## Secreted proteins of Thermothelomyces thermophila grown on glucose, cellulose, sugarcane bagasse, birch and spruce

Thermothelomyces thermophila (formerly Myceliophthora thermophila) is a thermophilic ascomycete that breaks down plant cell walls and is used industrially as an enzyme producer. It was grown at 45 °C on agar plates whose carbon source was glucose, pure cellulose, or milled sugarcane bagasse, birch or spruce. A membrane under the colony kept the mycelium out of the agar beneath, so proteins collected there are mainly secreted ones. Glucose is known to repress the production of many carbohydrate-active enzymes (CAZymes) in such fungi, whereas lignocellulose and cellulose induce them.

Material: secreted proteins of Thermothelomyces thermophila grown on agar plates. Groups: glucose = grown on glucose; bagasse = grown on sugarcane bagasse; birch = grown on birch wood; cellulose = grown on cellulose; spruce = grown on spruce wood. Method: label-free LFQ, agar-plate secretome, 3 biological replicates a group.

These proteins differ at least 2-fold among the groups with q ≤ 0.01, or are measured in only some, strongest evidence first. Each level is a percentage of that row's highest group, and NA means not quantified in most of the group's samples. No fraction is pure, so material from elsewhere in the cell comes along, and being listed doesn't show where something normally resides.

gene	accession	protein	glucose	bagasse	birch	cellulose	spruce
MYCTH_98003	G2QLV4	Glycoside hydrolase family 62 protein	NA	100	19	4	45
MYCTH_2066457	G2QJ94	Carbohydrate esterase family 5 protein	NA	100	73	8	7
MYCTH_89603	G2Q4S6	Endo-1,4-beta-xylanase	NA	100	47	5	12
MYCTH_2299856	G2Q057	6-phosphogluconolactonase	NA	100	34	5	NA
MYCTH_109444	G2QKQ0	Glycoside hydrolase family 12 protein	NA	100	26	5	16
cat1	G2QEK4	Catalase	NA	3	4	100	56
MYCTH_107866	G2QCJ9	Lysozyme	NA	12	4	100	NA
MYCTH_84297	G2QP39	Glycoside hydrolase family 5 protein	NA	6	NA	100	40
MYCTH_103537	G2QJT0	Glycoside hydrolase family 61 protein	NA	100	61	9	40
MYCTH_90517	G2QMC6	Cellobiose dehydrogenase-like protein	NA	100	52	9	15
MYCTH_102322	G2QG74	Polysaccharide lyase family 3 protein	NA	11	54	NA	100
MYCTH_95293	G2QGP4	GMC oxidoreductase-like protein	NA	100	56	11	61
MYCTH_81925	G2QFY4	Cellobiose dehydrogenase	NA	71	13	100	NA
MYCTH_100068	G2Q913	Endo-1,4-beta-xylanase	NA	100	52	9	29
MYCTH_2112799	G2QLE4	Glycoside hydrolase family 61 protein	NA	33	55	13	100
MYCTH_2071628	G2QNR1	DUF1996 domain-containing protein	NA	100	37	NA	9
MYCTH_2072383	G2QQ09	Glycoside hydrolase family 43 protein	NA	26	18	100	32
MYCTH_50820	G2QDD9	Glycoside hydrolase family 43 protein	NA	69	100	13	58
MYCTH_86753	G2Q5D8	Glycoside hydrolase family 5 protein	NA	25	19	100	44
MYCTH_59005	G2QKY8	Intradiol ring-cleavage dioxygenase-like protein	100	NA	10	11	NA
gla1	G2QPS0	Glycoside hydrolase family 15 protein	NA	17	40	13	100
MYCTH_2095451	G2QKL8	Thioredoxin domain-containing protein	10	100	44	NA	NA
MYCTH_52713	G2QFY9	Pectin lyase-like protein	NA	22	100	NA	86
MYCTH_2303045	G2Q998	Glucanase	NA	74	39	100	26
MYCTH_33936	G2QI84	Carbohydrate-binding module family 1 protein	NA	36	26	100	28
MYCTH_81817	G2QGL4	Protease	17	11	37	100	NA
MYCTH_66729	G2QA39	Glucanase	NA	52	29	100	46
MYCTH_52463	G2QH79	Polysaccharide lyase family 1 protein	NA	20	81	25	100
MYCTH_50608	G2QDD4	Glycoside hydrolase family 18 protein	NA	29	30	36	100
MYCTH_109566	G2Q665	Glucanase	NA	44	38	100	26
MYCTH_51766	G2QFG7	Rhamnogalacturonate lyase	NA	27	46	49	100
MYCTH_112399	G2QNK3	Carbohydrate-binding module family 1 protein	NA	52	29	100	44
MYCTH_114497	G2Q4L9	Glycoside hydrolase family 2 protein	NA	NA	NA	23	100
MYCTH_2307822	G2QGW5	SnoaL-like domain-containing protein	NA	100	24	NA	NA
MYCTH_2088086	G2Q5U7	ATP synthase subunit alpha	18	100	76	NA	NA
MYCTH_55982	G2QJQ6	Glycoside hydrolase family 62 protein	NA	100	NA	NA	26
MYCTH_112050	G2QJ91	Beta-xylanase	NA	100	73	61	37
Man26A	G2Q4H7	Mannan endo-1,4-beta-mannosidase	NA	32	44	83	100
MYCTH_2315513	G2QHD4	Glucose-regulated protein	15	100	41	NA	NA
MYCTH_2294755	G2Q2L6	Beta-hexosaminidase	NA	NA	NA	30	100
MYCTH_111088	G2Q9F7	Glycoside hydrolase family 61 protein	NA	53	39	100	38
eg7A	G2QCS4	Endoglucanase 7a	NA	34	38	100	39
MYCTH_2299749	G2PZJ2	GMC oxidoreductase-like protein	NA	30	44	46	100
MYCTH_2313632	G2Q0H3	Extracellular matrix protein	100	23	32	NA	NA
MYCTH_108317	G2QH37	Polyketide synthase	NA	100	20	NA	NA
MYCTH_2315007	G2QCK1	Glycoside hydrolase family 17 protein	NA	35	42	100	33
MYCTH_116553	G2QGN6	Beta-xylanase	NA	79	80	100	29
MYCTH_2297118	G2Q493	DUF7907 domain-containing protein	NA	NA	29	100	24
MYCTH_2303298	G2QCC8	Glycoside hydrolase family 43 protein	NA	100	39	NA	100
MYCTH_2296005	G2PZX2	Protein disulfide-isomerase	19	100	46	NA	NA
MYCTH_102522	G2QF48	Glycoside hydrolase family 55 protein	NA	NA	NA	31	100
LPMO9C	G2QA92	AA9 family lytic polysaccharide monooxygenase C	NA	100	55	39	100
MYCTH_2307339	G2QFL3	Glutaminase GtaA	NA	40	33	38	100
MYCTH_43671	G2Q0S9	Aldo/keto reductase-like protein	NA	100	26	NA	NA
LPMO9D	G2QAB5	AA9 family lytic polysaccharide monooxygenase D	NA	100	91	43	NA
ganA	G2Q3A2	Arabinogalactan endo-beta-1,4-galactanase	NA	61	56	34	100
MYCTH_97137	G2QNN8	Glucanase	NA	100	80	37	62
MYCTH_2294895	G2Q335	Glyoxal oxidase like protein	100	46	36	86	71
cdh	O74240	Carbohydrate-binding module family 1 protein	NA	51	45	100	52
MYCTH_112089	G2QI82	Glycoside hydrolase family 61 protein	NA	46	82	81	100
MYCTH_103702	G2QJ35	Aldose epimerase-like protein	NA	100	100	62	49
aes1	G2QJ27	Acetylesterase	NA	45	66	63	100
MYCTH_2119272	G2QEU1	Neutral ceramidase	NA	100	NA	51	NA
MYCTH_104827	G2Q5Q6	Glycoside hydrolase family 93 protein	NA	100	43	NA	52
MYCTH_80233	G2QD29	Carbohydrate esterase family 1 protein	NA	100	87	48	51
MYCTH_2306666	G2QHQ9	Glycoside hydrolase family 43 protein	NA	100	44	NA	95
katG	G2QBT1	Catalase-peroxidase	NA	100	45	NA	NA
MYCTH_2299213	G2Q574	Rab GDP dissociation inhibitor	NA	100	37	NA	NA
MYCTH_2301054	G2Q8V1	Concanavalin A-like lectin/glucanase	43	NA	NA	100	NA
MYCTH_2305575	G2QDE9	Malate dehydrogenase	33	100	56	NA	NA
MYCTH_2309011	G2QKM4	Glucose-methanol-choline oxidoreductase N-terminal domain-containing protein	NA	100	43	NA	NA
MYCTH_112686	G2QNZ9	Heat shock protein 70	NA	100	42	NA	NA
MYCTH_101972	G2QDI5	Glycoside hydrolase family 95 protein	NA	99	54	NA	100
MYCTH_2314852	G2Q7Q5	Actin-like protein	41	100	42	NA	NA
MYCTH_2301051	G2Q8U9	Nucleoside diphosphate kinase	100	61	42	NA	NA
MYCTH_2305738	G2QFK1	Glycoside hydrolase family 43 protein	NA	56	50	NA	100
MYCTH_2140820	G2QPB2	aldehyde dehydrogenase (NAD(+))	NA	71	100	NA	NA
MYCTH_2298136	G2Q129	Elongation factor 1-alpha	70	100	46	NA	NA
MYCTH_39035	G2QLD0	Pectinesterase	NA	NA	79	NA	100
MYCTH_2301985	G2QAP6	Glutathione S-transferase	NA	100	43	NA	NA
MYCTH_2305770	G2QFS5	Carboxylic ester hydrolase	NA	90	100	NA	63
MYCTH_2309575	G2QIR4	Endo-1,4-beta-xylanase	NA	100	60	NA	NA
MYCTH_2311855	G2QPQ8	Glyceraldehyde-3-phosphate dehydrogenase	54	100	54	NA	NA
MYCTH_2305977	G2QGD9	Carbohydrate esterase family 4 protein	NA	66	100	NA	NA
MYCTH_97932	G2Q1K5	Polysaccharide lyase family 1 protein	NA	NA	60	NA	100
MYCTH_2133483	G2QAN5	Histidine kinase/HSP90-like ATPase domain-containing protein	NA	100	60	NA	NA
MYCTH_2315249	G2QBJ2	40S ribosomal protein S3	65	100	87	NA	NA
MYCTH_2316642	G2QQD7	ATP synthase subunit beta	NA	100	63	NA	NA
MYCTH_49824	G2QDB9	Endo-1,4-beta-xylanase	NA	100	74	NA	NA
MYCTH_2315429	G2QFV7	Methyltransferase	NA	100	68	NA	NA
MYCTH_2315052	G2QD81	Malate dehydrogenase	NA	100	72	NA	NA
MYCTH_53698	G2QGB0	Carbohydrate esterase family 3 protein	NA	100	79	NA	NA
MYCTH_2308415	G2QJT2	Glycoside hydrolase family 79 protein	NA	82	100	NA	86
MYCTH_2316731	G2QN93	ATP citrate synthase	75	100	NA	NA	NA
MYCTH_2309049	G2QHV9	Acetate permease A	NA	100	80	NA	NA
MYCTH_2097501	G2QQ76	Acetyl-coenzyme A synthetase	NA	100	88	NA	NA
MYCTH_78090	G2Q8Y8	Ferulic acid esterase	NA	100	NA	NA	87
ge2	G2QJR6	4-O-methyl-glucuronoyl methylesterase	NA	98	100	NA	NA
MYCTH_2295989	G2PZW5	Enolase	NA	100	97	NA	NA
MYCTH_2315602	G2QEZ7	60S ribosomal protein L8	100	NA	NA	NA	NA
MYCTH_43727	G2Q3B6	Carbohydrate esterase family 3 protein	NA	100	NA	NA	NA
MYCTH_2305640	G2QDR0	HypA-like protein	100	NA	NA	NA	NA
MYCTH_11658	G2QH36	Transferase-like protein	NA	100	NA	NA	NA
MYCTH_2303256	G2QCB6	Peptidase A4 family protein	100	NA	NA	NA	NA
MYCTH_54058	G2QJ26	Glycoside hydrolase family 93 protein	NA	100	NA	NA	NA
MYCTH_52068	G2QFT7	Glycoside hydrolase family 5 protein	NA	NA	NA	100	NA
MYCTH_2307269	G2QFG6	Peptide hydrolase	NA	NA	NA	NA	100
MYCTH_2296499	G2Q1W7	Actin binding protein	100	NA	NA	NA	NA
MYCTH_39279	G2QMB4	Carbohydrate esterase family 1 protein	NA	100	NA	NA	NA
MYCTH_2308311	G2QJM5	DUF1996 domain-containing protein	NA	100	NA	NA	NA
MYCTH_84377	G2QNT3	Peptide hydrolase	NA	NA	NA	NA	100
MYCTH_2314963	G2QBS7	Small secreted protein	100	NA	NA	NA	NA
MYCTH_58635	G2QMW2	Cip1-like core domain-containing protein	NA	NA	NA	100	NA
MYCTH_98480	G2QMH3	Carbohydrate esterase family 12 protein	NA	NA	100	NA	NA
MYCTH_2300079	G2QAE3	Glycoside hydrolase family 31 protein	NA	NA	NA	NA	100
MYCTH_2308875	G2QKE8	NmrA-like domain-containing protein	100	NA	NA	NA	NA

Xylan-directed enzymes, including endo-1,4-beta-xylanases, a family 62 glycoside hydrolase (an arabinofuranosidase family) and a family 5 carbohydrate esterase, peak on sugarcane bagasse, a grass rich in arabinoxylan. On pure cellulose the highest levels are reached by cellobiose dehydrogenase, several glucanases and a protein with a cellulose-binding CBM1 module, while pectin-degrading lyases (families 1 and 3 and a rhamnogalacturonate lyase) peak on spruce; carbohydrate-active enzymes are mostly not detected on glucose. Some intracellular proteins such as histones are also detected, so the collected material is not a pure secretome.